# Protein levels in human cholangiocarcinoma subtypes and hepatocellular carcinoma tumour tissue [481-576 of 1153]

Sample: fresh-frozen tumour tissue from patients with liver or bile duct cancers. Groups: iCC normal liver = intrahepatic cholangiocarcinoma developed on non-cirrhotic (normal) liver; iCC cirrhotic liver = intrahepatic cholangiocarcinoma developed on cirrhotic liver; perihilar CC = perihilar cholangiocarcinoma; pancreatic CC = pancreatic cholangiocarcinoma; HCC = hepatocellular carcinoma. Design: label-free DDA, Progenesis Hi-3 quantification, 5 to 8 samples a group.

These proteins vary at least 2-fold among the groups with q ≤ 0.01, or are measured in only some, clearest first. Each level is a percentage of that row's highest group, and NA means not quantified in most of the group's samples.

| gene | protein | iCC normal liver | iCC cirrhotic liver | perihilar CC | pancreatic CC | HCC |
| --- | --- | --- | --- | --- | --- | --- |
| TIMM21 | Mitochondrial import inner membrane translocase subunit Tim21 | 29 | 25 | 19 | 15 | 100 |
| BACC1 | BPTF-associated chromatin complex component 1 | 54 | 100 | 67 | 90 | 20 |
| APOBEC3C | DNA dC->dU-editing enzyme APOBEC-3C | 77 | 100 | 87 | 68 | 14 |
| PRKG1 | cGMP-dependent protein kinase 1 | 34 | 100 | 54 | 44 | 10 |
| ACAA1 | 3-ketoacyl-CoA thiolase, peroxisomal | 22 | 19 | 29 | 21 | 100 |
| SLC16A1 | Monocarboxylate transporter 1 | 15 | 21 | 36 | 32 | 100 |
| PSMB2 | Proteasome subunit beta type-2 | 35 | 22 | 12 | 11 | 100 |
| PLIN2 | Perilipin-2 | 35 | 12 | 16 | 27 | 100 |
| DPYSL3 | Dihydropyrimidinase-related protein 3 | 53 | 99 | 52 | 100 | 17 |
| GRHPR | Glyoxylate reductase/hydroxypyruvate reductase | 39 | 21 | 30 | 13 | 100 |
| MAOA | Amine oxidase [flavin-containing] A | 29 | 18 | 53 | 16 | 100 |
| SAR1B | Small COPII coat GTPase SAR1B | 23 | 20 | 31 | 22 | 100 |
| CDCP1 | CUB domain-containing protein 1 | 65 | 42 | 100 | 64 | 7 |
| PPP1R9B | Neurabin-2 | 46 | 100 | 38 | 53 | 17 |
| FGD4 | FYVE, RhoGEF and PH domain-containing protein 4 | 100 | 44 | 22 | 84 | 11 |
| PDGFD | Platelet-derived growth factor D | 99 | 100 | 13 | 29 | 21 |
| HMGCL | Hydroxymethylglutaryl-CoA lyase, mitochondrial | 21 | 17 | 27 | 19 | 100 |
| C3 | Complement C3 | 53 | 32 | 49 | 19 | 100 |
| GALC | Galactocerebrosidase | 100 | 37 | 79 | 62 | 11 |
| ACTG1 | Actin, cytoplasmic 2 | 90 | 97 | 100 | 88 | 22 |
| PKP3 | Plakophilin-3 | 52 | 13 | 52 | 100 | 29 |
| SH3BGRL3 | SH3 domain-binding glutamic acid-rich-like protein 3 | 75 | 78 | 100 | 66 | 20 |
| PDGFRB | Platelet-derived growth factor receptor beta | 37 | 100 | 66 | 42 | 14 |
| NIPSNAP1 | Protein NipSnap homolog 1 | 36 | 27 | 31 | 23 | 100 |
| APOL3 | Apolipoprotein L3 | 10 | 32 | 14 | 14 | 100 |
| ALAD | Delta-aminolevulinic acid dehydratase | 23 | 17 | 19 | 16 | 100 |
| PPP3CA | Protein phosphatase 3 catalytic subunit alpha | 42 | 46 | 100 | 47 | 16 |
| FIS1 | Mitochondrial fission 1 protein | 21 | 17 | 33 | 27 | 100 |
| HLA-DPB1 | HLA class II histocompatibility antigen, DP beta 1 chain | 39 | 100 | 72 | 29 | 16 |
| MELTF | Melanotransferrin | 100 | 64 | 87 | 84 | 14 |
| ANXA3 | Annexin A3 | 31 | 23 | 100 | 42 | 8 |
| PM20D2 | Xaa-Arg dipeptidase | 17 | 11 | 9 | 18 | 100 |
| LGALS7 | Galectin-7 | 30 | 29 | 42 | 100 | 12 |
| SYNGR2 | Synaptogyrin-2 | 62 | 70 | 100 | 76 | 18 |
| CLYBL | Citramalyl-CoA lyase, mitochondrial | 22 | 14 | 21 | 13 | 100 |
| CALD1 | Caldesmon | 73 | 100 | 71 | 74 | 14 |
| RAP2C | Ras-related protein Rap-2c | 31 | 29 | 21 | 26 | 100 |
| DNAJC25 | DnaJ homolog subfamily C member 25 | 32 | 21 | 23 | 24 | 100 |
| GPD1L | Glycerol-3-phosphate dehydrogenase 1-like protein | 33 | 34 | 100 | 67 | 14 |
| TUBB6 | Tubulin beta-6 chain | 100 | 76 | 61 | 54 | 17 |
| PHKA2 | Phosphorylase b kinase regulatory subunit alpha, liver isoform | 22 | 22 | 14 | 12 | 100 |
| DECR2 | Peroxisomal 2,4-dienoyl-CoA reductase [(3E)-enoyl-CoA-producing] | 32 | 29 | 29 | 13 | 100 |
| SYNPO2 | Synaptopodin-2 | 29 | 100 | 63 | 12 | 9 |
| BHMT2 | S-methylmethionine--homocysteine S-methyltransferase BHMT2 | 13 | 8 | 10 | 9 | 100 |
| STEAP3 | Metalloreductase STEAP3 | 16 | 18 | 24 | 28 | 100 |
| IGLV3-21 | Immunoglobulin lambda variable 3-21 | 50 | 100 | 82 | 86 | 11 |
| CSGALNACT2 | Chondroitin sulfate N-acetylgalactosaminyltransferase 2 | 77 | 100 | 71 | 67 | 14 |
| RHBDF1 | Inactive rhomboid protein 1 | 86 | 73 | 100 | 30 | 16 |
| C1orf198 | Uncharacterized protein C1orf198 | 59 | 100 | 35 | 32 | 14 |
| TRIP12 | E3 ubiquitin-protein ligase TRIP12 | 100 | 92 | 26 | 61 | 14 |
| C4A | Complement C4-A | 24 | 23 | 26 | 10 | 100 |
| FAM8A1 | Protein FAM8A1 | 31 | 28 | 26 | 19 | 100 |
| SEPSECS | O-phosphoseryl-tRNA(Sec) selenium transferase | 61 | 25 | 16 | 11 | 100 |
| ATP6AP2 | Renin receptor | 78 | 85 | 100 | 100 | 20 |
| CLEC3B | Tetranectin | 32 | 100 | 24 | 12 | 8 |
| DDT | D-dopachrome decarboxylase | 15 | 18 | 18 | 15 | 100 |
| RAB27B | Ras-related protein Rab-27B | 30 | 24 | 100 | 60 | 10 |
| SLC66A2 | Solute carrier family 66 member 2 | 27 | 25 | 25 | 14 | 100 |
| STIM2 | Stromal interaction molecule 2 | 37 | 32 | 26 | 19 | 100 |
| ALDOC | Fructose-bisphosphate aldolase C | 62 | 77 | 100 | 69 | 17 |
| ADI1 | Acireductone dioxygenase | 16 | 14 | 24 | 23 | 100 |
| ALDH5A1 | Succinate-semialdehyde dehydrogenase, mitochondrial | 29 | 22 | 29 | 30 | 100 |
| NID2 | Nidogen-2 | 100 | 94 | 58 | 46 | 22 |
| MYO1F | Unconventional myosin-If | 83 | 100 | 65 | 37 | 18 |
| APEH | Acylamino-acid-releasing enzyme | 31 | 23 | 47 | 38 | 100 |
| ESRP1 | Epithelial splicing regulatory protein 1 | 26 | 26 | 51 | 36 | 100 |
| POSTN | Periostin | 85 | 100 | 52 | 27 | 12 |
| GALNS | N-acetylgalactosamine-6-sulfatase | 34 | 12 | 25 | 36 | 100 |
| GTF3C4 | General transcription factor 3C polypeptide 4 | 78 | 100 | 19 | 50 | 10 |
| CCDC47 | PAT complex subunit CCDC47 | 41 | 32 | 31 | 48 | 100 |
| EPS15L1 | Epidermal growth factor receptor substrate 15-like 1 | 77 | 100 | 71 | 64 | 19 |
| ACSS3 | Acyl-CoA synthetase short-chain family member 3, mitochondrial | 11 | 11 | 12 | 22 | 100 |
| RPN2 | Dolichyl-diphosphooligosaccharide--protein glycosyltransferase subunit 2 | 36 | 24 | 37 | 65 | 100 |
| PIGS | GPI-anchor transamidase component PIGS | 83 | 67 | 73 | 100 | 26 |
| WLS | Protein wntless homolog | 57 | 78 | 100 | 80 | 22 |
| P3H4 | Endoplasmic reticulum protein SC65 | 49 | 56 | 39 | 100 | 14 |
| HTATIP2 | Protein HTATIP2 | 32 | 29 | 40 | 25 | 100 |
| HSD17B11 | Estradiol 17-beta-dehydrogenase 11 | 78 | 39 | 34 | 18 | 100 |
| FADS1 | Acyl-CoA (8-3)-desaturase | 18 | 38 | 10 | 54 | 100 |
| NRP2 | Neuropilin-2 | 10 | 30 | 100 | 26 | 10 |
| SLC17A5 | Sialin | 37 | 19 | 26 | 40 | 100 |
| ITPR1 | Inositol 1,4,5-trisphosphate-gated calcium channel ITPR1 | 56 | 100 | 75 | 63 | 14 |
| CTBP2 | C-terminal-binding protein 2 | 36 | 48 | 65 | 100 | 12 |
| AHNAK2 | Protein AHNAK2 | 23 | 17 | 100 | 22 | 11 |
| SLC39A7 | Zinc transporter SLC39A7 | 40 | 21 | 25 | 58 | 100 |
| PDK3 | [Pyruvate dehydrogenase (acetyl-transferring)] kinase isozyme 3, mitochondrial | 46 | 50 | 100 | 80 | 12 |
| GLMP | Glycosylated lysosomal membrane protein | 29 | 10 | 9 | 43 | 100 |
| HIBADH | 3-hydroxyisobutyrate dehydrogenase, mitochondrial | 29 | 20 | 46 | 32 | 100 |
| THSD4 | Thrombospondin type-1 domain-containing protein 4 | 74 | 100 | 90 | 29 | 20 |
| FAAH | Fatty-acid amide hydrolase 1 | 38 | 10 | 21 | 43 | 100 |
| GLUD2 | Glutamate dehydrogenase 2, mitochondrial | 38 | 30 | 28 | 27 | 100 |
| TOR1AIP1 | Torsin-1A-interacting protein 1 | 67 | 100 | 73 | 57 | 29 |
| ARHGDIB | Rho GDP-dissociation inhibitor 2 | 69 | 100 | 87 | 42 | 19 |
| FBP1 | Fructose-1,6-bisphosphatase 1 | 18 | 18 | 37 | 13 | 100 |
| BRD3 | Bromodomain-containing protein 3 | 73 | 100 | 34 | 67 | 13 |
| DES | Desmin | 96 | 100 | 92 | 42 | 18 |